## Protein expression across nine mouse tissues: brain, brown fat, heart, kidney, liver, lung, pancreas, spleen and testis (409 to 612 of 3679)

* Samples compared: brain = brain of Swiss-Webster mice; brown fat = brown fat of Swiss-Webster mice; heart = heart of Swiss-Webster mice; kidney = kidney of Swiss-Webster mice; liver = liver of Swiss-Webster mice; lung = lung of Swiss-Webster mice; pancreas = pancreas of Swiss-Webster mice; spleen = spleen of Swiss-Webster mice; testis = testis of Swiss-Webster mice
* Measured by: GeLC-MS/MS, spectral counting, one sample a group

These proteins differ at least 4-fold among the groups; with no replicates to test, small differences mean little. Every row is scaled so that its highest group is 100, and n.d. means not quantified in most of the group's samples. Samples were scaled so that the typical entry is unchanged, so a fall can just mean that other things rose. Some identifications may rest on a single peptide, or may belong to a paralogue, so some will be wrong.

gene_name	accession	description	brain	brown fat	heart	kidney	liver	lung	pancreas	spleen	testis
Bdh1	Q80XN0	D-beta-hydroxybutyrate dehydrogenase, mitochondrial	100	n.d.	2	53	99	<1	6	7	2
Acot7	Q91V12	Cytosolic acyl coenzyme A thioester hydrolase	100	3	17	4	n.d.	23	1	8	25
Dst	Q91ZU6	Dystonin	86	30	89	100	12	22	n.d.	23	46
Rtn1	Q8K0T0	Reticulon-1	100	1	6	3	<1	2	1	<1	6
Prkcc	IPI00122069	Protein kinase C gamma type	100	n.d.	n.d.	n.d.	n.d.	2	n.d.	7	n.d.
Pck1	Q9Z2V4	Phosphoenolpyruvate carboxykinase, cytosolic [GTP]	<1	97	2	100	55	<1	3	n.d.	<1
Cp	Q61147	Ceruloplasmin	8	97	100	43	67	87	43	36	51
Gnao1	P18872	Guanine nucleotide-binding protein G(o) subunit alpha	100	15	14	11	5	22	9	5	10
Mylk	Q6PDN3	Myosin light chain kinase, smooth muscle	n.d.	16	15	38	13	100	11	32	27
Golga3	P55937	Golgin subfamily A member 3	22	7	22	24	16	30	100	22	57
Ehd1	Q9WVK4	EH domain-containing protein 1	30	100	98	53	28	76	11	48	30
Fga	E9PV24	Fibrinogen alpha chain	10	97	100	36	85	84	19	66	29
Rpl4	Q9D8E6	Large ribosomal subunit protein uL4	6	26	12	29	25	22	100	34	16
Ank3	G5E8K5	Ankyrin-3	48	2	70	100	2	22	82	1	<1
Numa1	E9Q7G0	Nuclear mitotic apparatus protein 1	11	37	22	100	43	20	50	59	49
Gsta3	P30115	Glutathione S-transferase A3	1	1	4	20	100	16	9	2	9
Dock2	Q8C3J5	Dedicator of cytokinesis protein 2	2	1	n.d.	n.d.	<1	7	1	100	2
Cpt1a	P97742	Carnitine O-palmitoyltransferase 1, liver isoform	5	2	17	100	86	16	11	8	9
Aldh4a1	Q8CHT0	Delta-1-pyrroline-5-carboxylate dehydrogenase, mitochondrial	5	73	45	87	100	20	10	2	5
Dpysl3	Q62188	Dihydropyrimidinase-related protein 3	100	20	42	6	3	46	2	25	24
Rps7	P62082	Small ribosomal subunit protein eS7	9	23	11	24	33	26	100	34	22
2210010C04Rik	IPI00131674	trypsinogen 7	5	8	8	7	13	9	100	5	3
Gm5044	IPI00265107	hypothetical protein isoform 2	9	20	11	12	23	18	100	29	12
Dlst	Q9D2G2	Dihydrolipoyllysine-residue succinyltransferase component of 2-oxoglutarate dehydrogenase complex, mitochondrial	12	100	67	39	18	14	12	18	6
Car2	IPI00121534	Carbonic anhydrase 2	78	45	62	100	29	95	12	95	12
Aox3	G3X982	Aldehyde oxidase 3	n.d.	n.d.	n.d.	n.d.	100	35	1	n.d.	n.d.
Tmed10	Q9D1D4	Transmembrane emp24 domain-containing protein 10	11	18	15	20	37	23	100	13	20
Vdac2	Q60930	Non-selective voltage-gated ion channel VDAC2	21	81	100	20	17	37	29	16	37
Ndufs3	Q9DCT2	NADH dehydrogenase [ubiquinone] iron-sulfur protein 3, mitochondrial	16	93	100	40	24	15	23	11	15
Myo7b	Q99MZ6	Unconventional myosin-VIIb	<1	1	2	100	5	2	n.d.	4	3
Dpp4	P28843	Dipeptidyl peptidase 4	n.d.	1	9	100	77	53	7	13	n.d.
Rtn3	Q9ES97	Reticulon-3	100	7	9	11	6	8	6	5	6
Actn4	P57780	Alpha-actinin-4	5	100	24	53	48	36	63	41	15
Prdx5	P99029	Peroxiredoxin-5, mitochondrial	67	100	56	79	57	28	50	22	46
Fth1	P09528	Ferritin heavy chain	42	100	34	20	75	44	21	49	37
Hpx	Q91X72	Hemopexin	11	100	76	43	41	86	42	26	45
Adh5	P28474	Alcohol dehydrogenase class-3	28	28	43	45	100	22	34	29	18
Fmo2	Q8K2I3	Dimethylaniline monooxygenase [N-oxide-forming] 2	n.d.	n.d.	3	15	2	100	4	n.d.	n.d.
Enpep	P16406	Glutamyl aminopeptidase	n.d.	21	12	88	26	100	2	<1	n.d.
Vdac3	Q60931	Non-selective voltage-gated ion channel VDAC3	17	40	100	14	18	26	24	10	27
Lama4	P97927	Laminin subunit alpha-4	n.d.	83	100	4	n.d.	64	21	<1	<1
Myh6	Q02566	Myosin-6	n.d.	10	100	<1	n.d.	n.d.	n.d.	n.d.	<1
Nars	IPI00223415	Asparaginyl-tRNA synthetase, cytoplasmic	34	32	20	19	31	23	100	28	22
Uroc1	Q8VC12	Urocanate hydratase	n.d.	n.d.	n.d.	15	100	n.d.	n.d.	n.d.	n.d.
Dci	IPI00114416	3,2-trans-enoyl-CoA isomerase, mitochondrial	18	100	94	48	33	22	26	13	10
Ehd4	Q9EQP2	EH domain-containing protein 4	5	13	100	21	4	71	14	17	7
Gm4738	IPI00122557	esterase 31-like isoform 1	n.d.	n.d.	n.d.	3	100	n.d.	n.d.	n.d.	n.d.
Hsdl2	Q2TPA8	Hydroxysteroid dehydrogenase-like protein 2	10	100	91	23	27	3	n.d.	4	10
Aass	Q99K67	Alpha-aminoadipic semialdehyde synthase, mitochondrial	n.d.	n.d.	n.d.	45	100	n.d.	38	n.d.	17
Sdhb	Q9CQA3	Succinate dehydrogenase [ubiquinone] iron-sulfur subunit, mitochondrial	34	88	100	48	37	18	14	13	14
Wdfy3	Q6VNB8	WD repeat and FYVE domain-containing protein 3	100	5	1	33	13	22	1	8	4
Egfr	Q01279	Epidermal growth factor receptor	4	12	9	7	100	20	9	3	1
Scn7a	B1AYL1	Sodium channel protein type 7 subunit alpha	n.d.	4	3	n.d.	n.d.	100	n.d.	n.d.	n.d.
Upf1	Q9EPU0	Regulator of nonsense transcripts 1	22	47	54	34	74	54	100	66	84
G6pdx	Q00612	Glucose-6-phosphate 1-dehydrogenase X	16	100	1	12	<1	21	14	25	24
Ptprz1	B9EKR1	Receptor-type tyrosine-protein phosphatase zeta	100	1	n.d.	n.d.	n.d.	n.d.	n.d.	n.d.	n.d.
Gstm1	P10649	Glutathione S-transferase Mu 1	46	35	36	48	100	48	31	8	42
Mat1a	Q91X83	S-adenosylmethionine synthase isoform type-1	n.d.	n.d.	n.d.	n.d.	100	<1	18	n.d.	n.d.
ND1	IPI00341550	NADH-ubiquinone oxidoreductase chain 1	<1	100	78	37	8	2	5	7	3
Ehbp1l1	Q99MS7	EH domain-binding protein 1-like protein 1	2	18	100	n.d.	<1	4	n.d.	17	<1
Sacs	Q9JLC8	Sacsin	100	3	27	2	7	4	1	8	2
Anxa2	P07356	Annexin A2	12	69	90	40	23	100	56	29	46
Got1	P05201	Aspartate aminotransferase, cytoplasmic	100	28	86	34	55	16	43	21	18
Aldh7a1	Q9DBF1	Alpha-aminoadipic semialdehyde dehydrogenase	18	7	10	45	47	12	100	8	36
Fndc3a	Q8BX90	Fibronectin type-III domain-containing protein 3A	<1	n.d.	n.d.	<1	29	6	100	n.d.	n.d.
Letmd1	Q924L1	LETM1 domain-containing protein 1	n.d.	100	1	6	3	1	n.d.	n.d.	n.d.
Npepps	Q11011	Puromycin-sensitive aminopeptidase	100	70	60	35	23	46	24	35	39
Ech1	O35459	Delta(3,5)-Delta(2,4)-dienoyl-CoA isomerase, mitochondrial	14	99	100	19	27	12	2	13	16
Coq9	Q8K1Z0	Ubiquinone biosynthesis protein COQ9, mitochondrial	17	86	100	38	22	4	5	7	9
Gm14231	IPI00117610	similar to 60S ribosomal protein L9	6	22	5	15	21	19	100	22	10
Gm10132	IPI00461456	60S ribosomal protein L23a	7	26	15	18	26	20	100	30	12
Fam62a	IPI00128450	Extended synaptotagmin-1	23	79	53	23	30	100	63	89	15
Ncl	P09405	Nucleolin	29	62	24	37	50	63	99	100	56
Cfh	P06909	Complement factor H	4	100	93	58	51	80	38	28	27
Ndufv3	Q8BK30	NADH dehydrogenase [ubiquinone] flavoprotein 3, mitochondrial	2	100	19	23	13	10	2	6	9
Ndufb7	Q9CR61	NADH dehydrogenase [ubiquinone] 1 beta subcomplex subunit 7	18	100	89	55	48	16	24	3	20
Sec14l2	Q99J08	SEC14-like protein 2	14	n.d.	n.d.	n.d.	100	13	2	12	n.d.
Hsd17b10	O08756	3-hydroxyacyl-CoA dehydrogenase type-2	45	71	100	56	85	31	49	19	22
Rps9	Q6ZWN5	Small ribosomal subunit protein uS4	9	25	12	14	26	24	100	38	15
Rps4x	P62702	Small ribosomal subunit protein eS4	18	31	34	35	36	24	100	35	13
Clgn	P52194	Calmegin	3	n.d.	n.d.	n.d.	n.d.	n.d.	n.d.	n.d.	100
LOC100044177	IPI00330862	Ezrin	17	4	30	100	4	40	6	52	5
Fhl1	P97447	Four and a half LIM domains protein 1	14	60	35	25	<1	100	n.d.	14	16
Ndufv2	Q9D6J6	NADH dehydrogenase [ubiquinone] flavoprotein 2, mitochondrial	9	77	100	41	26	11	29	13	14
COX1	IPI00130376	Cytochrome c oxidase subunit 1	9	99	100	28	11	3	2	8	6
Nid1	P10493	Nidogen-1	n.d.	82	100	9	2	58	19	3	2
Plxna1	P70206	Plexin-A1	100	11	8	9	<1	33	2	6	21
Ndrg1	Q62433	Protein NDRG1	15	6	4	100	4	4	40	11	2
Krt18	P05784	Keratin, type I cytoskeletal 18	n.d.	n.d.	n.d.	10	4	2	100	n.d.	n.d.
Hpd	P49429	4-hydroxyphenylpyruvate dioxygenase	n.d.	n.d.	n.d.	2	100	n.d.	n.d.	n.d.	n.d.
Snrnp200	Q6P4T2	U5 small nuclear ribonucleoprotein 200 kDa helicase	26	17	29	45	30	27	70	62	100
Ckmt1	P30275	Creatine kinase U-type, mitochondrial	100	n.d.	1	27	n.d.	5	1	n.d.	n.d.
Dnajc13	IPI00666885	DnaJ (Hsp40) homolog, subfamily C, member 13	31	17	19	100	27	34	26	33	50
Rpl17	Q9CPR4	Large ribosomal subunit protein uL22	3	15	15	15	23	13	100	27	9
Itgb4	A2A863	Integrin beta-4	n.d.	n.d.	n.d.	2	n.d.	2	100	n.d.	n.d.
Calm1	P0DP26	Calmodulin-1	100	15	16	19	32	37	35	18	44
Fscn1	Q61553	Fascin	100	29	28	8	3	18	5	12	5
Uchl1	Q9R0P9	Ubiquitin carboxyl-terminal hydrolase isozyme L1	100	7	9	n.d.	3	2	n.d.	n.d.	47
Ak2	Q9WTP6	Adenylate kinase 2, mitochondrial	20	100	47	51	97	26	37	27	28
Cd36	Q08857	Platelet glycoprotein 4	n.d.	100	96	15	4	45	9	18	3
Pgd	Q9DCD0	6-phosphogluconate dehydrogenase, decarboxylating	26	100	24	45	19	37	43	44	45
Aak1	Q3UHJ0	AP2-associated protein kinase 1	100	16	28	8	2	26	29	13	10
Tubb5	P99024	Tubulin beta-5 chain	100	23	23	38	15	46	51	65	35
L1cam	P11627	Neural cell adhesion molecule L1	100	1	n.d.	13	n.d.	n.d.	n.d.	n.d.	n.d.
Eif3c	Q8R1B4	Eukaryotic translation initiation factor 3 subunit C	18	58	48	49	65	37	100	53	38
Stt3a	P46978	Dolichyl-diphosphooligosaccharide--protein glycosyltransferase subunit STT3A	n.d.	4	2	18	34	18	100	29	38
Cbs	Q91WT9	Cystathionine beta-synthase	6	n.d.	n.d.	3	48	n.d.	100	1	n.d.
Gstm2	P15626	Glutathione S-transferase Mu 2	27	58	63	63	89	65	100	15	93
Ptbp1	P17225	Polypyrimidine tract-binding protein 1	n.d.	16	6	35	15	67	42	100	20
Ubr5	Q80TP3	E3 ubiquitin-protein ligase UBR5	12	10	2	<1	15	13	27	39	100
Usp47	Q8BY87	Ubiquitin carboxyl-terminal hydrolase 47	36	26	42	10	23	29	37	18	100
Gsn	P13020	Gelsolin	55	87	30	47	13	100	21	65	15
Myh14	Q6URW6	Myosin-14	13	3	n.d.	57	15	100	9	n.d.	<1
Madd	Q80U28	MAP kinase-activating death domain protein	100	n.d.	n.d.	n.d.	n.d.	n.d.	1	4	9
Ndufa9	Q9DC69	NADH dehydrogenase [ubiquinone] 1 alpha subcomplex subunit 9, mitochondrial	20	100	90	53	51	20	28	18	16
Gyg	IPI00264062	Glycogenin-1	4	27	41	3	2	100	n.d.	9	<1
Dsp	E9Q557	Desmoplakin	4	40	22	11	67	34	100	<1	4
Nbas	IPI00625346	Nbas protein	21	11	25	24	38	23	100	19	43
Slc8a1	P70414	Sodium/calcium exchanger 1	16	n.d.	100	19	n.d.	2	n.d.	1	n.d.
Gvin1	Q80SU7	Interferon-induced very large GTPase 1	n.d.	45	67	37	4	56	8	100	4
Cox4i1	P19783	Cytochrome c oxidase subunit 4 isoform 1, mitochondrial	34	100	92	47	43	26	38	12	29
Mybpc1	IPI00396774	myosin binding protein C, slow type	n.d.	100	n.d.	n.d.	n.d.	2	n.d.	n.d.	<1
Sdhc	Q9CZB0	Succinate dehydrogenase cytochrome b560 subunit, mitochondrial	18	100	83	39	23	4	14	9	8
Abat	P61922	4-aminobutyrate aminotransferase, mitochondrial	100	3	n.d.	58	44	<1	1	1	46
Serpinb1a	Q9D154	Leukocyte elastase inhibitor A	5	n.d.	5	9	n.d.	26	100	44	10
AI314180	IPI00321646	Proteasome-associated protein ECM29 homolog	40	28	82	51	21	42	100	75	95
Ift172	Q6VH22	Intraflagellar transport protein 172 homolog	n.d.	n.d.	n.d.	8	n.d.	<1	n.d.	n.d.	100
Trim72	Q1XH17	Tripartite motif-containing protein 72	n.d.	19	100	n.d.	n.d.	3	n.d.	n.d.	n.d.
Ndufb10	Q9DCS9	NADH dehydrogenase [ubiquinone] 1 beta subcomplex subunit 10	15	57	100	38	28	18	28	15	18
Wdr1	O88342	WD repeat-containing protein 1	81	71	100	53	37	83	22	91	33
Pgm1	Q9D0F9	Phosphoglucomutase-1	25	89	100	22	56	20	7	9	20
Apeh	Q8R146	Acylamino-acid-releasing enzyme	22	42	47	100	51	47	29	62	26
Prdx6	O08709	Peroxiredoxin-6	63	62	60	46	70	100	53	25	36
Herc1	IPI00676574	hect (homologous to the E6-AP (UBE3A) carboxyl terminus) domain and RCC1 (CHC1)-like domain (RLD) 1	72	9	7	9	40	10	4	100	36
Cabc1	IPI00122554	Chaperone activity of bc1 complex-like, mitochondrial	2	100	58	6	29	<1	4	<1	n.d.
Coro1a	O89053	Coronin-1A	45	4	8	3	2	14	n.d.	100	5
Syt1	P46096	Synaptotagmin-1	100	4	n.d.	n.d.	2	n.d.	n.d.	n.d.	n.d.
Ube2o	Q6ZPJ3	(E3-independent) E2 ubiquitin-conjugating enzyme UBE2O	100	22	38	9	6	38	61	87	54
Aldh1a1	P24549	Aldehyde dehydrogenase 1A1	6	9	6	4	75	100	53	28	89
Ddost	O54734	Dolichyl-diphosphooligosaccharide--protein glycosyltransferase 48 kDa subunit	7	19	20	23	49	23	100	37	52
Prdx4	O08807	Peroxiredoxin-4	4	7	7	5	35	11	100	10	28
Prpf8	Q99PV0	Pre-mRNA-processing-splicing factor 8	18	6	14	43	33	21	86	61	100
Dpysl5	Q9EQF6	Dihydropyrimidinase-related protein 5	100	n.d.	n.d.	n.d.	3	3	n.d.	n.d.	21
Ap3b2	Q9JME5	AP-3 complex subunit beta-2	100	2	n.d.	n.d.	n.d.	n.d.	n.d.	n.d.	n.d.
Acaa1a	Q921H8	3-ketoacyl-CoA thiolase A, peroxisomal	28	44	32	78	100	42	19	26	28
BC021614	IPI00121525	cDNA sequence BC021614, isoform CRA_b	5	3	5	3	100	6	7	7	3
Dhx29	Q6PGC1	ATP-dependent RNA helicase DHX29	n.d.	11	6	10	13	25	100	29	5
Krt8	P11679	Keratin, type II cytoskeletal 8	n.d.	n.d.	n.d.	8	<1	17	100	2	n.d.
Bckdha	P50136	2-oxoisovalerate dehydrogenase subunit alpha, mitochondrial	11	100	46	35	55	3	43	11	8
Dak	IPI00310669	Bifunctional ATP-dependent dihydroxyacetone kinase/FAD-AMP lyase (cyclizing)	10	9	4	94	100	4	17	7	72
Acsm1	Q91VA0	Acyl-coenzyme A synthetase ACSM1, mitochondrial	n.d.	n.d.	n.d.	50	100	<1	n.d.	n.d.	n.d.
Sord	Q64442	Sorbitol dehydrogenase	10	2	9	78	100	16	63	13	8
Plcg2	Q8CIH5	1-phosphatidylinositol 4,5-bisphosphate phosphodiesterase gamma-2	<1	2	19	20	n.d.	20	7	100	<1
Ak1	Q9R0Y5	Adenylate kinase isoenzyme 1	47	52	100	35	<1	30	10	9	15
Csrp3	P50462	Cysteine and glycine-rich protein 3	n.d.	3	100	2	3	11	n.d.	n.d.	n.d.
Yars	IPI00314153	Tyrosyl-tRNA synthetase	29	26	17	21	34	15	100	35	28
Serpini2	Q9JK88	Serpin I2	n.d.	n.d.	n.d.	n.d.	n.d.	n.d.	100	<1	n.d.
Dnajc3	Q91YW3	DnaJ homolog subfamily C member 3	3	8	1	17	29	21	100	21	44
Fam129a	IPI00113389	Protein Niban	n.d.	23	29	3	3	50	100	25	16
Rplp0	P14869	Large ribosomal subunit protein uL10	15	37	18	21	46	27	100	35	17
Atp1b1	P14094	Sodium/potassium-transporting ATPase subunit beta-1	66	11	68	100	9	8	1	3	3
Prkar2b	P31324	cAMP-dependent protein kinase type II-beta regulatory subunit	43	100	1	n.d.	n.d.	11	n.d.	18	14
Acsl5	Q8JZR0	Long-chain-fatty-acid--CoA ligase 5	n.d.	100	n.d.	9	82	49	1	13	n.d.
Apoa1	Q00623	Apolipoprotein A-I	20	60	100	45	62	52	35	28	42
Clip1	Q922J3	CAP-Gly domain-containing linker protein 1	70	40	100	38	13	65	90	16	41
Cadps2	Q8BYR5	Calcium-dependent secretion activator 2	100	2	n.d.	<1	1	n.d.	3	n.d.	n.d.
Sbf1	Q6ZPE2	Myotubularin-related protein 5	100	3	2	n.d.	2	<1	31	11	23
Gstz1	Q9WVL0	Maleylacetoacetate isomerase	17	60	31	54	100	26	21	5	10
AU018778	IPI00128399	Putative uncharacterized protein	n.d.	14	n.d.	45	100	n.d.	n.d.	n.d.	n.d.
Akr1a4	IPI00466128	Alcohol dehydrogenase	29	20	20	100	53	27	27	24	26
Dnahc1	IPI00273742	Putative uncharacterized protein	<1	n.d.	n.d.	n.d.	n.d.	n.d.	1	n.d.	100
Diap1	IPI00808370	Protein diaphanous homolog 1	15	17	22	26	34	66	100	58	13
Fhod1	Q6P9Q4	FH1/FH2 domain-containing protein 1	n.d.	14	1	4	2	100	3	33	7
Mut	IPI00133553	Methylmalonyl-CoA mutase, mitochondrial	16	100	46	47	40	16	21	7	10
Aacs	Q9D2R0	Acetoacetyl-CoA synthetase	15	100	1	32	25	8	3	9	n.d.
Ak3	Q9WTP7	GTP:AMP phosphotransferase AK3, mitochondrial	33	100	51	41	41	25	40	11	11
Hacl1	Q9QXE0	2-hydroxyacyl-CoA lyase 1	n.d.	8	n.d.	8	100	n.d.	n.d.	n.d.	2
Fgb	Q8K0E8	Fibrinogen beta chain	8	94	98	51	54	100	21	70	31
Tfrc	Q62351	Transferrin receptor protein 1	27	53	74	31	16	27	10	100	34
Rps17	P63276	Small ribosomal subunit protein eS17	18	27	14	25	47	30	100	57	23
Arcn1	Q5XJY5	Coatomer subunit delta	19	28	18	27	34	33	100	34	31
Ttc37	IPI00114254	tetratricopeptide repeat domain 37	17	22	19	33	20	26	100	29	28
ND5	IPI00480233	NADH dehydrogenase subunit 5	2	100	69	31	4	4	1	4	5
Slc16a1	P53986	Monocarboxylate transporter 1	29	100	66	27	47	14	26	41	26
Gbe1	Q9D6Y9	1,4-alpha-glucan-branching enzyme	16	100	36	23	48	25	4	11	10
Dbt	P53395	Lipoamide acyltransferase component of branched-chain alpha-keto acid dehydrogenase complex, mitochondrial	7	100	44	48	46	13	92	14	11
Wdr62	Q3U3T8	WD repeat-containing protein 62	n.d.	n.d.	1	n.d.	n.d.	n.d.	n.d.	n.d.	100
Eif4g3	Q80XI3	Eukaryotic translation initiation factor 4 gamma 3	50	25	28	12	24	44	62	29	100
Ndrg2	Q9QYG0	Protein NDRG2	100	62	97	6	83	12	13	n.d.	8
Hnrnpm	Q9D0E1	Heterogeneous nuclear ribonucleoprotein M	5	32	5	26	12	43	23	100	58
Inpp5d	Q9ES52	Phosphatidylinositol 3,4,5-trisphosphate 5-phosphatase 1	n.d.	2	3	<1	1	6	n.d.	100	2
Sars	IPI00225307	Seryl-aminoacyl-tRNA synthetase, isoform CRA_b	26	19	13	13	24	31	100	29	28
Skiv2l	IPI00454140	superkiller viralicidic activity 2-like	22	24	10	18	17	27	100	25	19
Npm1	Q61937	Nucleophosmin	9	2	3	53	47	19	100	96	50
Ift122	Q6NWV3	Intraflagellar transport protein 122 homolog	2	n.d.	n.d.	2	n.d.	<1	n.d.	n.d.	100
Kif21a	Q9QXL2	Kinesin-like protein KIF21A	100	8	9	7	17	5	96	<1	33
Bcan	Q61361	Brevican core protein	100	n.d.	n.d.	n.d.	1	n.d.	n.d.	n.d.	n.d.
Oxr1	Q4KMM3	Oxidation resistance protein 1	100	14	13	n.d.	13	3	10	5	19
Ptrf	IPI00117689	Polymerase I and transcript release factor	1	100	76	12	n.d.	69	13	5	12
Cox6c	Q9CPQ1	Cytochrome c oxidase subunit 6C	13	100	77	34	27	11	9	4	17
Rps3a	P97351	Small ribosomal subunit protein eS1	16	29	36	24	35	26	100	50	14
Ascc3	E9PZJ8	Activating signal cointegrator 1 complex subunit 3	1	2	4	8	26	3	100	23	13
Cpa2	Q504N0	Carboxypeptidase A2	n.d.	n.d.	n.d.	n.d.	n.d.	n.d.	100	<1	n.d.
Rplp2	P99027	Large ribosomal subunit protein P2	19	15	14	20	27	27	100	19	21